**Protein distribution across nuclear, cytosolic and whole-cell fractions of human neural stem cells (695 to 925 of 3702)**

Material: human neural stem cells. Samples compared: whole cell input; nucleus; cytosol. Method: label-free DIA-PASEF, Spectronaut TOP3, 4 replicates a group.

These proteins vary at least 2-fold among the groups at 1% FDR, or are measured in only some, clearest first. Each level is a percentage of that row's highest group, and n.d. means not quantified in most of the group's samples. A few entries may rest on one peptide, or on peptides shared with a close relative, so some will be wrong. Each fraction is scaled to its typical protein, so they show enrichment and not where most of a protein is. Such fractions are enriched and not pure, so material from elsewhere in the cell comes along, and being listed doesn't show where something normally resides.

| gene | whole cell input | nucleus | cytosol |
| --- | --- | --- | --- |
| H3C1 | 27 | 100 | 8 |
| SIN3B | 29 | 100 | 23 |
| ABL2 | 48 | 100 | 22 |
| KCTD20 | 72 | 6 | 100 |
| PFAS | 88 | 18 | 100 |
| ZNF281 | 34 | 100 | 19 |
| KANSL3 | 35 | 100 | 23 |
| LAS1L | 38 | 100 | 25 |
| NXT1 | 44 | 100 | 26 |
| ACADM | 90 | 21 | 100 |
| CTCF | 24 | 100 | 20 |
| TRAPPC11 | 86 | 25 | 100 |
| SIX4 | 31 | 100 | 18 |
| ALDH4A1 | 84 | 19 | 100 |
| GFPT1 | 87 | 20 | 100 |
| MBD1 | 29 | 100 | 20 |
| UBN1 | 22 | 100 | 17 |
| AKR1B1 | 80 | 16 | 100 |
| NXF1 | 41 | 100 | 25 |
| PHACTR4 | 80 | 20 | 100 |
| COG7 | 87 | 24 | 100 |
| KAT2A | 34 | 100 | 21 |
| CDK4 | 80 | 23 | 100 |
| CSE1L | 89 | 17 | 100 |
| ZNF638 | 34 | 100 | 17 |
| ZIC5 | 28 | 100 | 12 |
| PPWD1 | 30 | 100 | 27 |
| ZNF3 | 35 | 100 | 17 |
| MIDEAS | 19 | 100 | 13 |
| EZH2 | 31 | 100 | 23 |
| CENPF | 26 | 100 | 18 |
| UBA5 | 79 | 21 | 100 |
| SLU7 | 25 | 100 | 18 |
| ASRGL1 | 69 | 19 | 100 |
| MYT1 | 69 | 19 | 100 |
| CYP20A1 | 26 | 100 | 17 |
| RAB3GAP1 | 79 | 21 | 100 |
| RPL27A | 86 | 27 | 100 |
| SYNRG | 85 | 21 | 100 |
| UBR4 | 83 | 23 | 100 |
| POLB | 33 | 100 | 21 |
| RIF1 | 12 | 100 | 10 |
| CAAP1 | 34 | 100 | 19 |
| PHKB | 84 | 25 | 100 |
| PMVK | 83 | 20 | 100 |
| LEMD3 | 69 | 100 | 18 |
| GLUL | 78 | 19 | 100 |
| ACTN4 | 27 | 100 | 19 |
| ATAD2B | 15 | 100 | 12 |
| CENPX | 33 | 100 | 19 |
| SPINDOC | 24 | 100 | 18 |
| GPCPD1 | 91 | 20 | 100 |
| PRPF8 | 30 | 100 | 27 |
| NRF1 | 34 | 100 | 28 |
| IPO9 | 74 | 20 | 100 |
| KIN | 29 | 100 | 29 |
| RFXAP | 29 | 100 | 23 |
| USP42 | 40 | 100 | 20 |
| RFX7 | 27 | 100 | 18 |
| PTPN12 | 76 | 24 | 100 |
| PKNOX2 | 32 | 100 | 22 |
| VCPIP1 | 87 | 21 | 100 |
| GET4 | 86 | 26 | 100 |
| ORC4 | 34 | 100 | 21 |
| CHD1L | 26 | 100 | 14 |
| SUN1 | 58 | 100 | 17 |
| UBE2O | 100 | 23 | 95 |
| COG6 | 72 | 23 | 100 |
| DNPH1 | 74 | 16 | 100 |
| PEBP1 | 96 | 17 | 100 |
| OGA | 78 | 17 | 100 |
| ACLY | 87 | 22 | 100 |
| ZSCAN21 | 36 | 100 | 23 |
| COMMD3 | 79 | 20 | 100 |
| IDH1 | 90 | 17 | 100 |
| ING3 | 31 | 100 | 20 |
| IDH2 | 92 | 21 | 100 |
| SORBS2 | 33 | 100 | 19 |
| PSMA3 | 88 | 20 | 100 |
| SUGT1 | 82 | 18 | 100 |
| PGM3 | 88 | 18 | 100 |
| MRI1 | 72 | 21 | 100 |
| TDP1 | 41 | 100 | 22 |
| HUWE1 | 86 | 20 | 100 |
| COPZ1 | 82 | 22 | 100 |
| ALYREF | 27 | 100 | 24 |
| PRPF38B | 41 | 100 | 28 |
| SOD2 | 73 | 17 | 100 |
| ERH | 48 | 100 | 22 |
| TAF3 | 29 | 100 | 25 |
| MAGED2 | 86 | 27 | 100 |
| CNDP2 | 97 | 16 | 100 |
| TASOR | 41 | 100 | 16 |
| TTC38 | 92 | 20 | 100 |
| ARHGDIA | 90 | 19 | 100 |
| TMEM214 | 38 | 100 | 24 |
| EMSY | 26 | 100 | 21 |
| HLTF | 37 | 100 | 23 |
| COL1A2 | 72 | 17 | 100 |
| SENP3 | 42 | 100 | 24 |
| LIN9 | 33 | 100 | 25 |
| PSMB6 | 83 | 20 | 100 |
| ALDH9A1 | 87 | 17 | 100 |
| ECHS1 | 87 | 18 | 100 |
| WNK3 | 76 | 20 | 100 |
| PPP1R9A | 39 | 100 | 23 |
| SRSF8 | 38 | 100 | 22 |
| PQBP1 | 30 | 100 | 29 |
| FOXJ3 | 32 | 100 | 19 |
| PIKFYVE | 84 | 23 | 100 |
| SMC5 | 31 | 100 | 26 |
| WDR18 | 46 | 100 | 27 |
| CHORDC1 | 82 | 19 | 100 |
| MAPK14 | 81 | 21 | 100 |
| MBTD1 | 36 | 100 | 26 |
| CCDC144A | n.d. | 100 | 20 |
| SIMC1 | 37 | 100 | 25 |
| EFL1 | 88 | 21 | 100 |
| PLRG1 | 32 | 100 | 29 |
| ZNF664 | 51 | 100 | 25 |
| PSMD7 | 94 | 22 | 100 |
| CCNB1 | 43 | 100 | 25 |
| C5orf22 | 77 | 18 | 100 |
| GLOD4 | 88 | 18 | 100 |
| MATR3 | 28 | 100 | 23 |
| EFHD2 | 28 | 100 | 23 |
| AAGAB | 79 | 26 | 100 |
| PRPF39 | 81 | 25 | 100 |
| TICRR | 35 | 100 | 18 |
| NUCKS1 | 19 | 100 | 15 |
| AHCY | 83 | 20 | 100 |
| SHPK | 79 | 21 | 100 |
| ARFIP1 | 88 | 20 | 100 |
| CAPNS1 | 100 | 15 | 89 |
| COG4 | 68 | 21 | 100 |
| MVD | 88 | 19 | 100 |
| PXN | 74 | 23 | 100 |
| PPA1 | 85 | 15 | 100 |
| GLRX3 | 86 | 17 | 100 |
| MPHOSPH10 | 19 | 100 | 22 |
| FAF1 | 87 | 26 | 100 |
| FAHD2B | 83 | 23 | 100 |
| PRDX1 | 88 | 20 | 100 |
| UCK2 | 85 | 22 | 100 |
| TBL3 | 19 | 100 | 23 |
| MCRS1 | 33 | 100 | 20 |
| SKI | 37 | 100 | 17 |
| KIF15 | 84 | 23 | 100 |
| TXNDC9 | 81 | 23 | 100 |
| COPG2 | 83 | 23 | 100 |
| C2orf49 | 38 | 100 | 25 |
| PABPN1 | 33 | 100 | 27 |
| WDR3 | 19 | 100 | 21 |
| ANAPC5 | 35 | 100 | 26 |
| TAF1 | 35 | 100 | 28 |
| BIRC6 | 74 | 22 | 100 |
| PDXP | 86 | 18 | 100 |
| USO1 | 82 | 21 | 100 |
| SRM | 86 | 19 | 100 |
| ZNF35 | 44 | 100 | 20 |
| ATG7 | 75 | 22 | 100 |
| INO80D | 20 | 100 | 15 |
| GLIS2 | 38 | 100 | 15 |
| RRM1 | 93 | 20 | 100 |
| RFC1 | 30 | 100 | 30 |
| MOCS3 | 86 | 25 | 100 |
| RBBP4 | 34 | 100 | 23 |
| ATG3 | 82 | 21 | 100 |
| TTC27 | 79 | 23 | 100 |
| MKI67 | 14 | 100 | 16 |
| PTS | 67 | 20 | 100 |
| PC | 85 | 22 | 100 |
| MECR | 32 | 100 | 26 |
| ASMTL | 78 | 21 | 100 |
| AS3MT | 79 | 18 | 100 |
| RBM15 | 26 | 100 | 24 |
| HMG20B | 35 | 100 | 23 |
| GPHN | 88 | 22 | 100 |
| ARL2BP | 87 | 22 | 100 |
| PBX1 | 31 | 100 | 17 |
| MRTO4 | 35 | 100 | 30 |
| JMJD1C | 34 | 100 | 22 |
| ZNF652 | 36 | 100 | 26 |
| NSMCE4A | 30 | 100 | 24 |
| LTN1 | 74 | 26 | 100 |
| ZFP64 | 32 | 100 | 25 |
| H1-2 | 58 | 100 | 22 |
| LRIF1 | 24 | 100 | 22 |
| NSD2 | 28 | 100 | 22 |
| ACACA | 91 | 24 | 100 |
| MCMBP | 86 | 24 | 100 |
| UTP18 | 21 | 100 | 24 |
| ZYX | 63 | 19 | 100 |
| OMA1 | 100 | 28 | 86 |
| COG2 | 81 | 24 | 100 |
| RARA | 33 | 100 | 18 |
| PRPSAP2 | 85 | 20 | 100 |
| PLAA | 81 | 22 | 100 |
| ENOPH1 | 85 | 19 | 100 |
| ARL6IP6 | 51 | 100 | 20 |
| SCAF1 | 42 | 100 | 23 |
| HNRNPA0 | 28 | 100 | 32 |
| NBN | 27 | 100 | 16 |
| PHF10 | 34 | 100 | 25 |
| CKB | 95 | 21 | 100 |
| OXCT1 | 85 | 20 | 100 |
| GINS1 | 83 | 26 | 100 |
| DYNC1LI2 | 91 | 25 | 100 |
| TALDO1 | 83 | 20 | 100 |
| SCRN1 | 73 | 21 | 100 |
| CUTC | 32 | 100 | 28 |
| SIPA1L3 | 32 | 100 | 21 |
| PHKG2 | 72 | 26 | 100 |
| GATB | 64 | 25 | 100 |
| ESRRB | 48 | 100 | 17 |
| CENPS | 32 | 100 | 28 |
| HIRIP3 | 35 | 100 | 20 |
| UTP6 | 21 | 100 | 21 |
| CHTOP | 33 | 100 | 19 |
| MYSM1 | 27 | 100 | 26 |
| CLIP2 | 92 | 30 | 100 |
| EFTUD2 | 31 | 100 | 30 |
| ZNF618 | 40 | 100 | 23 |
| PAXBP1 | 32 | 100 | 27 |
| BLVRB | 77 | 22 | 100 |
| DHPS | 82 | 23 | 100 |
| ZC3H14 | 33 | 100 | 24 |
| SOX3 | 34 | 100 | 16 |
| SUOX | 92 | 19 | 100 |
| ACOT7 | 84 | 21 | 100 |
| PMM1 | 71 | 22 | 100 |